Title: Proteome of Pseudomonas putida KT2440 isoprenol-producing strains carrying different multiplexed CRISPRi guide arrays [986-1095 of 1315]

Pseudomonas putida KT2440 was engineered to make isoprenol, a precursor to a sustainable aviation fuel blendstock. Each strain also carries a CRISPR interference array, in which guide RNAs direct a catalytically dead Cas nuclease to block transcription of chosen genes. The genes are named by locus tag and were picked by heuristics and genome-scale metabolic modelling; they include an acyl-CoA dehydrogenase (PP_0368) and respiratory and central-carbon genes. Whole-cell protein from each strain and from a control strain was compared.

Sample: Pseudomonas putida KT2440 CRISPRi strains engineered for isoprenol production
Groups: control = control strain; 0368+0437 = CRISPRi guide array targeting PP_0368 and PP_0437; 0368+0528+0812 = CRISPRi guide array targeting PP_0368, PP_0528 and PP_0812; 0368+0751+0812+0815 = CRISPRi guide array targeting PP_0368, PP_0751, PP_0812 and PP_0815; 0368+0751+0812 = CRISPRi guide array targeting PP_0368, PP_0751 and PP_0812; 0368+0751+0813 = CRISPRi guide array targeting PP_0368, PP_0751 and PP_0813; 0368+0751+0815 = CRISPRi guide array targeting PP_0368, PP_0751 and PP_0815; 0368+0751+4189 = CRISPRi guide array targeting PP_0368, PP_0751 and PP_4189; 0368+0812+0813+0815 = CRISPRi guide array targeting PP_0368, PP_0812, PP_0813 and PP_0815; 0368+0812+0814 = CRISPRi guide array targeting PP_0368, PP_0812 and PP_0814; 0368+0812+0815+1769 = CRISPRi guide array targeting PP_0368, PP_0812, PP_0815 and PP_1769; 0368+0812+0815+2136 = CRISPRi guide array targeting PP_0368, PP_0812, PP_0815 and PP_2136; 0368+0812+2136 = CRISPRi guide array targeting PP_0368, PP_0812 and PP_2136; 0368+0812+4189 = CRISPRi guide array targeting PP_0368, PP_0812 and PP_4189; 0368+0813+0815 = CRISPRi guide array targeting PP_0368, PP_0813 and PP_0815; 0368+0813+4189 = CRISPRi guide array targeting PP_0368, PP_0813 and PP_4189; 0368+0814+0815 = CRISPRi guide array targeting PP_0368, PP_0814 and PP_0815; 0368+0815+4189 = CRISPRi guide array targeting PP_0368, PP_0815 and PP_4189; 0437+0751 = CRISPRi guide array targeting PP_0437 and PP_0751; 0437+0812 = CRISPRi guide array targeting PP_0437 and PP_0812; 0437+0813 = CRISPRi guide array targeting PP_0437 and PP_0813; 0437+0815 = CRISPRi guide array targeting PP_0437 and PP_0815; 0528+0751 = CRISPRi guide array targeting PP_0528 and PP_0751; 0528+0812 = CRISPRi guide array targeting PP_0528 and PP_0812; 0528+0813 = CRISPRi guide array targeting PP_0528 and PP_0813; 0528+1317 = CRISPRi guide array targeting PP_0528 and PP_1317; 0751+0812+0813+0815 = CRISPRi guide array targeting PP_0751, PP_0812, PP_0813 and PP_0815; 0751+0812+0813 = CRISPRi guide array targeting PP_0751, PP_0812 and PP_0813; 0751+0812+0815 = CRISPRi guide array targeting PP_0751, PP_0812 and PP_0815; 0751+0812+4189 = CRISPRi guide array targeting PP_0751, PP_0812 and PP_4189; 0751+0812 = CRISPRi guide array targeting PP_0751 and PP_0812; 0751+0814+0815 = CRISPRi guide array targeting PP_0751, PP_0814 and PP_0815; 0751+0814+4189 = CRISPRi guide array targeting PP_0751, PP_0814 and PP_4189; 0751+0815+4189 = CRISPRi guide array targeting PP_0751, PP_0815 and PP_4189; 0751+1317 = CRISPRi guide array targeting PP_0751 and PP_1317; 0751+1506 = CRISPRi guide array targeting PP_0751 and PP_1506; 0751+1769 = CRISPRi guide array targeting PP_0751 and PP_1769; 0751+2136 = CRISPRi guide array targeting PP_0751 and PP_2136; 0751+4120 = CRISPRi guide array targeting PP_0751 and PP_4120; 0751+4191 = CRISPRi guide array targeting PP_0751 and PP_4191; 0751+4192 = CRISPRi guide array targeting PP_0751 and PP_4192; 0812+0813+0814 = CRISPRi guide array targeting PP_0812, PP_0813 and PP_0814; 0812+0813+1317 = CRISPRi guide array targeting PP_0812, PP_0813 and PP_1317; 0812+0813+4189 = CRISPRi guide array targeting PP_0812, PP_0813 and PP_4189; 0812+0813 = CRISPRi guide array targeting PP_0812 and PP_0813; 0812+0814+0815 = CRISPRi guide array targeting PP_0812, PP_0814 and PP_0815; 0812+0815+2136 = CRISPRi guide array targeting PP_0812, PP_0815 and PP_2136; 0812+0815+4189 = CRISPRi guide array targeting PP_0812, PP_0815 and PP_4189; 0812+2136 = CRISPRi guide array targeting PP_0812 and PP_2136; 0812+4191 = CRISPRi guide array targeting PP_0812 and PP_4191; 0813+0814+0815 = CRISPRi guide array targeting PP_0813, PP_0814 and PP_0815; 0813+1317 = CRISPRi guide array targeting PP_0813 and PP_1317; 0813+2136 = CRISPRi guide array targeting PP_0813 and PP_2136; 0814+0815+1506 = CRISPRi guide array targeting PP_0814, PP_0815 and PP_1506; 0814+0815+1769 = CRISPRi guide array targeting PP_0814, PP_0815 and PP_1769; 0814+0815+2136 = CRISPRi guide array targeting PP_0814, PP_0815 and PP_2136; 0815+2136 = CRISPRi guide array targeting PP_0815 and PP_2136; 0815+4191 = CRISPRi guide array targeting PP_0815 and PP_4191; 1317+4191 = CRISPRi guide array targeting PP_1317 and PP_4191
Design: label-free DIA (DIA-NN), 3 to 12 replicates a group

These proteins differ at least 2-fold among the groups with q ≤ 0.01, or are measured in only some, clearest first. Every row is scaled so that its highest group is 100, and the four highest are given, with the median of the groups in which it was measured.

PP_2472, Transcriptional regulator, MerR family: 0437+0813 (100), 0813+2136 (94), 0751+4120 (92), 0751+0812 (90), median of 49 (51)
pagL-II, Lipid A deacylase: 0814+0815+1769 (100), 0751+0812+0815 (93), 0751+0812+0813+0815 (93), 0812+0814+0815 (90), median of 59 (69)
PP_5324, Response regulator: 0751+1769 (100), 0812+4191 (94), 0815+4191 (90), 0751+4191 (89), median of 59 (68)
PP_1756, DUF2059 domain-containing protein: 0812+0815+4189 (100), 0368+0813+0815 (93), 0368+0751+0812+0815 (91), 0368+0751+0815 (91), median of 59 (76)
PP_1494, diguanylate cyclase: 0368+0813+0815 (100), 0813+2136 (97), 0437+0812 (96), 0437+0813 (96), median of 59 (70)
dnaX, DNA polymerase III subunit gamma/tau: 0814+0815+1506 (100), 0528+0812 (93), 0751+1506 (93), 0751+4192 (88), median of 59 (54)
PP_1266, Fusaric acid resistance protein: 0751+0812 (100), 0751+4120 (92), 0751+0812+0813 (85), 0437+0751 (78), median of 49 (48)
fliI, Flagellum-specific ATP synthase: 0751+0812+0813+0815 (100), 0751+0814+0815 (97), 0528+1317 (94), 0751+0812+0813 (92), median of 44 (60)
PP_1504, Pilin assembly protein: 0812+0814+0815 (100), 0815+2136 (79), 0368+0812+0813+0815 (75), 0437+0815 (73), median of 27 (42)
rlmJ, Ribosomal RNA large subunit methyltransferase J: 0751+4192 (100), 1317+4191 (96), 0751+0815+4189 (94), 0528+0812 (87), median of 59 (60)
PP_1519, Lipoprotein: 0368+0814+0815 (100), 0812+0813+4189 (87), 0368+0812+0814 (84), 0437+0813 (83), median of 59 (54)
ppiB, Peptidyl-prolyl cis-trans isomerase: 0437+0813 (100), 0368+0812+2136 (92), 0751+4191 (91), 0437+0751 (90), median of 59 (73)
PP_1794, DUF4214 domain-containing protein: 0812+0813+1317 (100), 0368+0813+4189 (98), 0812+2136 (93), 0751+0812+4189 (88), median of 44 (30)
PP_3806, Hydrolase, isochorismatase family: 0751+0812+0815 (100), 0751+0814+4189 (99), 0368+0813+4189 (90), 0812+0813+0814 (90), median of 59 (64)
PP_0120, High-affinity zinc uptake system protein ZnuA: 0812+0813+4189 (100), 0368+0812+4189 (92), 0368+0751+0812+0815 (92), 0751+0814+4189 (86), median of 52 (56)
oprF, Outer membrane porin F: 0368+0528+0812 (100), 0528+1317 (88), 0751+0812 (86), 0814+0815+1769 (84), median of 59 (68)
aroE, Shikimate dehydrogenase (NADP(+)): 0368+0751+4189 (100), 0368+0751+0812 (97), 0368+0812+0814 (95), 0814+0815+2136 (93), median of 59 (69)
dppA-IV, Periplasmic dipeptide transport protein: 0437+0815 (100), 0368+0812+0813+0815 (93), 0751+0812+0815 (92), 0437+0812 (90), median of 59 (75)
PP_4602, Transcriptional regulator, AraC family: 0368+0814+0815 (100), 0751+0814+4189 (96), 0812+0813+0814 (90), 0812+0813+4189 (88), median of 40 (46)
PP_5157, Solute-binding protein family 3/N-terminal domain-containing protein: 0813+2136 (100), 0437+0813 (96), 0437+0812 (83), 0751+0812 (81), median of 47 (35)
PP_2333, GntR family transcriptional regulator: 0368+0812+0815+1769 (100), 0368+0751+0813 (98), control (95), 0751+0815+4189 (93), median of 28 (47)
murD, UDP-N-acetylmuramoylalanine--D-glutamate ligase: 0751+0812+0815 (100), 0812+0814+0815 (89), 0815+2136 (88), 0814+0815+1506 (85), median of 59 (63)
PP_4218, Lipase/esterase family protein: 0368+0815+4189 (100), 0368+0812+4189 (86), 0812+2136 (80), 0812+0813+1317 (78), median of 18 (45)
argF, Ornithine carbamoyltransferase: 0368+0814+0815 (100), 0751+0814+4189 (96), 0812+2136 (95), 0815+2136 (94), median of 59 (78)
rnt, Ribonuclease T: 0437+0812 (100), 0751+1317 (98), 0528+0751 (95), 0751+0814+0815 (94), median of 58 (51)
queF, NADPH-dependent 7-cyano-7-deazaguanine reductase: 0368+0751+0812 (100), 0368+0813+0815 (97), 0812+0813+1317 (97), 0751+0812+0813+0815 (97), median of 46 (72)
codA, Cytosine deaminase / isoguanine deaminase: 0813+0814+0815 (100), 0812+0815+4189 (89), 0751+0815+4189 (87), 0751+4120 (86), median of 59 (66)
dksA, RNA polymerase-binding transcription factor DksA: 0437+0751 (100), 0528+0813 (89), 0813+2136 (88), 0368+0813+4189 (88), median of 59 (66)
PP_3757, Chemotaxis protein CheY: 0528+0751 (100), 0528+0813 (95), 0751+1769 (80), 0437+0751 (78), median of 57 (44)
ftsX, Cell division protein FtsX: 0751+1506 (100), 0368+0528+0812 (97), 0751+0812+0815 (92), 0368+0751+0815 (90), median of 54 (70)
ttgC, Probable efflux pump outer membrane protein TtgC: 0751+1769 (100), 0814+0815+1769 (95), 0815+4191 (91), 0751+2136 (90), median of 59 (61)
PP_1309, Z-ring associated protein G: 0368+0813+0815 (100), 0368+0751+0815 (100), 0751+0814+0815 (98), 0812+0813+1317 (98), median of 59 (69)
aat, Leucyl/phenylalanyl-tRNA--protein transferase: 0368+0751+0815 (100), 0751+0815+4189 (96), 0751+4192 (94), 0751+0812+0813+0815 (90), median of 51 (48)
metR-I, HTH-type transcriptional regulator MetR: 0751+1506 (100), 0815+4191 (93), 0751+1317 (93), 0751+2136 (92), median of 59 (71)
dut, Deoxyuridine 5'-triphosphate nucleotidohydrolase: 0751+2136 (100), 0751+4120 (98), 0751+1769 (95), 0812+4191 (91), median of 59 (56)
srkA, Stress response kinase A: 0528+1317 (100), 0751+0812+4189 (91), 0815+2136 (90), 0437+0812 (83), median of 59 (54)
sspA, Stringent starvation protein A: 0815+2136 (100), 0751+0812+0813 (91), 0751+4192 (91), 0812+4191 (90), median of 59 (74)
kdsD, Arabinose 5-phosphate isomerase: 0368+0812+0815+2136 (100), 0751+4192 (86), 0814+0815+2136 (86), 0437+0812 (85), median of 59 (63)
ribD, Riboflavin biosynthesis protein RibD: 0437+0815 (100), 0814+0815+1506 (100), 0368+0751+0815 (94), 0368+0814+0815 (89), median of 59 (59)
gltK, Glutamate / aspartate ABC transporter-permease subunit: 0815+4191 (100), 0812+0813+0814 (92), 0368+0751+0813 (91), 0813+0814+0815 (91), median of 59 (65)
PP_3738, Transcriptional regulator VanR: 0751+0812+0815 (100), 0751+4192 (97), 0813+0814+0815 (94), 0751+0812+0813+0815 (91), median of 58 (60)
PP_3925, Aminoglycoside phosphotransferase domain-containing protein: 0812+2136 (100), 0815+2136 (97), 0814+0815+2136 (94), 0368+0812+0815+2136 (92), median of 41 (59)
PP_3087, UvrABC system protein A: 0751+1506 (100), 0751+4120 (97), 0528+0751 (92), 0812+0813+0814 (86), median of 43 (75)
PP_4393, Chemotaxis protein: 0437+0813 (100), 0368+0812+0815+2136 (100), 0368+0814+0815 (94), 0812+0815+4189 (94), median of 59 (72)
nusB, Transcription antitermination protein NusB: 0751+0814+4189 (100), 0812+0813+4189 (89), 0437+0812 (84), 0368+0812+2136 (81), median of 59 (61)
PP_1646, Thioredoxin: 0751+0812+0815 (100), 0812+0813 (92), 0528+0813 (91), 0751+0812+0813 (91), median of 59 (71)
yhiI, Translation-related protein: 0368+0812+0815+1769 (100), 0751+0814+0815 (98), 0751+0812+0813+0815 (93), 0815+4191 (92), median of 59 (74)
cobI, Precorrin-2 C(20)-methyltransferase: 0368+0751+4189 (100), 0368+0812+2136 (94), 0751+0812 (88), 0368+0813+4189 (87), median of 47 (60)
rluC, Pseudouridine synthase: 0368+0751+0812 (100), 0812+0813+0814 (98), 0368+0812+0814 (97), 0368+0814+0815 (95), median of 59 (62)
hflX, GTPase HflX: 0368+0751+4189 (100), 0368+0812+4189 (97), 0368+0813+4189 (95), 0368+0815+4189 (94), median of 59 (76)
minD, Septum site-determining protein MinD: 0751+1506 (100), 0528+0812 (98), 0368+0813+4189 (94), 0368+0751+4189 (93), median of 59 (70)
lptC, Lipopolysaccharide export system protein LptC: 0751+0812+4189 (100), 0751+4192 (96), 0368+0812+4189 (88), 0751+0815+4189 (87), median of 59 (44)
mutL, DNA mismatch repair protein MutL: 0368+0812+2136 (100), 0528+0812 (94), 0368+0813+0815 (94), 0528+1317 (87), median of 57 (53)
ampD, 1,6-anhydro-N-acetylmuramyl-L-alanine amidase AmpD: 0368+0751+0812 (100), 0812+0813+4189 (94), 0751+0814+4189 (78), 0437+0815 (63), median of 36 (44)
PP_1510, Carboxyvinyl-carboxyphosphonate phosphorylmutase: 0812+0814+0815 (100), 0815+4191 (87), 0812+0813+4189 (83), 0815+2136 (82), median of 59 (26)
nuoE, NADH-quinone oxidoreductase subunit E: 0751+2136 (100), 0751+1506 (96), 0751+0812+0815 (86), control (84), median of 59 (55)
lnt, Apolipoprotein N-acyltransferase: 0751+0812 (100), 0812+0813 (96), 0368+0528+0812 (96), 0815+4191 (96), median of 59 (77)
PP_2223, Uncharacterized protein: 0751+0812+4189 (100), 0751+0812 (98), 0815+4191 (97), 0814+0815+1769 (97), median of 59 (66)
PP_4819, Zinc finger/thioredoxin putative domain-containing protein: 0368+0813+0815 (100), 0751+0812+0813 (99), 0368+0751+0812+0815 (97), 0528+1317 (94), median of 52 (75)
rsgA, Small ribosomal subunit biogenesis GTPase RsgA: 0751+4191 (100), 0812+0813+1317 (82), 0814+0815+1506 (76), 0368+0812+4189 (76), median of 59 (57)
PP_0335, Glutathione S-transferase family protein: 0751+4120 (100), 0368+0751+0812+0815 (100), 0437+0812 (97), 0751+0812+0815 (92), median of 57 (64)
mrp, Iron-sulfur cluster carrier protein: 0814+0815+1506 (100), 0812+0814+0815 (93), 0368+0812+0815+2136 (86), 0368+0751+0815 (86), median of 59 (64)
dps, DNA-binding stress protein: 0814+0815+1769 (100), 0368+0528+0812 (95), 0812+0814+0815 (93), 0814+0815+1506 (93), median of 59 (77)
rnk, Regulator of nucleotide diphosphokinase: 0368+0814+0815 (100), 0815+2136 (84), 0368+0751+0813 (83), 0368+0751+0812 (74), median of 59 (52)
PP_4949, Peptidase, TldD/PmbA family: 0812+4191 (100), 0815+4191 (96), 0812+0815+4189 (95), 0368+0751+0812+0815 (92), median of 59 (51)
PP_0658, Homocysteine S-methyltransferase family protein: 0751+2136 (100), 0368+0812+0815+1769 (99), 0751+4120 (96), 0812+4191 (96), median of 59 (74)
PP_5133, DUF2868 domain-containing protein: 0528+0751 (100), 0814+0815+1769 (81), 0751+4191 (70), 0437+0815 (70), median of 46 (55)
pilI, Protein PilI: 0368+0812+0814 (100), 0751+4191 (99), 0813+2136 (95), 0751+4120 (93), median of 56 (31)
estB, Carboxylesterase 2: 0368+0812+2136 (100), 0368+0751+0812 (93), 0528+0813 (88), 0368+0751+0813 (85), median of 59 (60)
glxR, Tartronate semialdehyde reductase: 0528+0751 (100), 0528+0812 (97), 0751+1317 (94), 0812+0813+1317 (93), median of 59 (69)
astD, N-succinylglutamate 5-semialdehyde dehydrogenase: 0751+2136 (100), 0751+1506 (93), 0368+0751+4189 (92), 0814+0815+1769 (90), median of 59 (72)
PP_0019, Transcriptional regulator: 0437+0751 (100), 0751+1506 (93), 0751+4192 (77), 0812+4191 (71), median of 55 (44)
rpoS, RNA polymerase sigma factor RpoS: 0751+1317 (100), 0528+0812 (90), 0812+0813+1317 (84), 0368+0812+0815+2136 (83), median of 59 (55)
PP_1406, DUF4917 domain-containing protein: 0751+0812+0813 (100), 0812+0813+4189 (97), 0751+0812+0813+0815 (94), 0751+0815+4189 (93), median of 57 (57)
purE, N5-carboxyaminoimidazole ribonucleotide mutase: 0368+0812+2136 (100), 0528+0813 (89), 0813+2136 (89), 0812+0813+4189 (89), median of 59 (68)
tesB, Acyl-CoA thioesterase II: 0751+0812+0815 (100), 0751+4192 (96), 0751+0815+4189 (83), 0751+0812+0813 (78), median of 59 (56)
PP_4447, DUF4297 domain-containing protein: 0814+0815+1506 (100), 0815+2136 (92), 0812+0814+0815 (79), 0368+0812+0813+0815 (74), median of 49 (36)
greB, Transcription elongation factor GreB: 0368+0814+0815 (100), 0812+0813 (95), 0437+0813 (92), 0814+0815+1769 (87), median of 58 (59)
PP_3923, Phosphoglycerate mutase: 0368+0812+2136 (100), 0814+0815+2136 (91), 0812+0815+2136 (90), 0368+0812+0815+2136 (87), median of 25 (38)
PP_1600, Skp-like protein: 0812+0813+1317 (100), 0528+0813 (99), 0437+0812 (89), 0528+0812 (89), median of 59 (73)
hsdR, Type I restriction enzyme EcoAI R protein: 0812+0814+0815 (100), 0815+2136 (89), 0812+0813+4189 (81), 0813+0814+0815 (79), median of 59 (44)
argA, Amino-acid acetyltransferase: 0751+0812+0815 (100), 0751+4192 (83), 0751+4191 (81), 1317+4191 (78), median of 59 (58)
nuoL, NADH:ubiquinone oxidoreductase, membrane subunit L: 0751+1506 (100), 0751+0812+0815 (100), 0751+1769 (98), 0751+4191 (90), median of 55 (55)
PP_4283, Transcriptional regulator, GntR family: 0814+0815+1506 (100), 0815+4191 (98), 0368+0528+0812 (96), 0751+4120 (94), median of 59 (64)
PP_1412, 3-hydroxyisobutyryl-CoA hydrolase: 0751+0812+0815 (100), 0812+0814+0815 (91), 0528+1317 (89), 0751+4120 (87), median of 58 (68)
PP_1899, ExbD/TolR family protein: 0751+4192 (100), 0813+2136 (97), 1317+4191 (96), 0812+4191 (95), median of 48 (36)
PP_0759, Peptidase M48 domain-containing protein: 0437+0812 (100), 0812+0813+4189 (90), 0437+0813 (89), 0812+0813+1317 (87), median of 59 (68)
rlmG, Ribosomal RNA large subunit methyltransferase G: 0751+4192 (100), 0815+4191 (98), 0815+2136 (97), 0751+1317 (97), median of 59 (66)
hutC, Histidine utilization repressor: 0368+0815+4189 (100), 0437+0812 (79), 0751+0812+0815 (77), 0814+0815+2136 (76), median of 59 (36)
PP_0501, NAD-dependent epimerase/dehydratase family protein: 0812+0813+4189 (100), 1317+4191 (100), 0368+0813+4189 (96), 0751+0814+4189 (95), median of 59 (74)
mdh, Probable malate dehydrogenase: 0815+4191 (100), 0813+1317 (95), 0528+0812 (80), 0813+0814+0815 (80), median of 46 (46)
acpP, Acyl carrier protein: 0528+0813 (100), 0437+0751 (100), 0751+4120 (92), 0437+0812 (91), median of 59 (46)
bioA, Adenosylmethionine-8-amino-7-oxononanoate aminotransferase: 0815+2136 (100), 0751+4192 (85), 0528+0812 (80), 0528+1317 (78), median of 59 (58)
PP_3627, Uncharacterized protein: 0813+0814+0815 (100), 0368+0815+4189 (97), 0368+0813+0815 (94), 0812+0815+4189 (86), median of 49 (62)
PP_0129, diguanylate cyclase: 0751+1769 (100), 0751+2136 (99), 0751+1506 (95), 0437+0751 (95), median of 59 (68)
argJ, Arginine biosynthesis bifunctional protein ArgJ: 0814+0815+1506 (100), 0751+0812+0815 (92), 0815+2136 (91), 0812+0814+0815 (89), median of 59 (66)
PP_0909, Imelysin-like domain-containing protein: 0368+0812+4189 (100), 0813+1317 (100), 0812+2136 (97), 0437+0812 (95), median of 59 (64)
dppD, ABC-type dipeptide transporter: 0813+0814+0815 (100), 0751+0812+0813 (97), 0815+4191 (96), 0812+0813 (95), median of 59 (72)
PP_5550, DUF4325 domain-containing protein: 0751+0812 (100), 0814+0815+1769 (93), 1317+4191 (93), 0528+1317 (88), median of 59 (62)
PP_5304, Lipoprotein: 0437+0813 (100), 0368+0812+2136 (97), 0812+0813+4189 (95), 0368+0814+0815 (95), median of 59 (73)
PP_2129, MOSC domain-containing protein: 0368+0812+0815+2136 (100), 0368+0751+0812+0815 (100), 0815+2136 (98), 0814+0815+2136 (95), median of 59 (78)
PP_1218, Acyl-CoA thioesterase: 0368+0812+2136 (100), 0751+4192 (78), 0815+2136 (77), 0751+0815+4189 (75), median of 59 (32)
dcd, dCTP deaminase: 0368+0812+2136 (100), 0368+0812+4189 (88), 0368+0437 (86), 0812+0813+1317 (86), median of 59 (71)
PP_1146, Lipoprotein: 0813+0814+0815 (100), 0812+0815+4189 (82), 0368+0813+0815 (77), 0751+0812+0815 (73), median of 58 (51)
glpR, DNA-binding transcriptional repressor-GlpR-glycerol-3-phosphate: 0751+4191 (100), 0751+0812+0815 (76), 0813+2136 (72), 0812+2136 (69), median of 59 (48)
oxyR, Hydrogen peroxide-inducible genes activator: 0368+0528+0812 (100), 0751+1506 (97), 0814+0815+1506 (96), 0815+2136 (91), median of 59 (63)
PP_4916, Esterase: 0368+0812+0815+2136 (100), 0368+0813+0815 (91), 0368+0751+0815 (90), 0812+0813+1317 (86), median of 58 (51)
engB, Probable GTP-binding protein EngB: 0751+0814+4189 (100), 1317+4191 (96), 0368+0751+0813 (95), 0814+0815+2136 (95), median of 59 (72)
PP_0346, Heptose kinase WapQ: 0751+4120 (100), 0751+1769 (99), 0812+0813 (98), 1317+4191 (95), median of 59 (70)
PP_2165, Response regulator: 0368+0815+4189 (100), 0812+0814+0815 (95), 0368+0812+4189 (90), 0751+0812+0813 (90), median of 59 (45)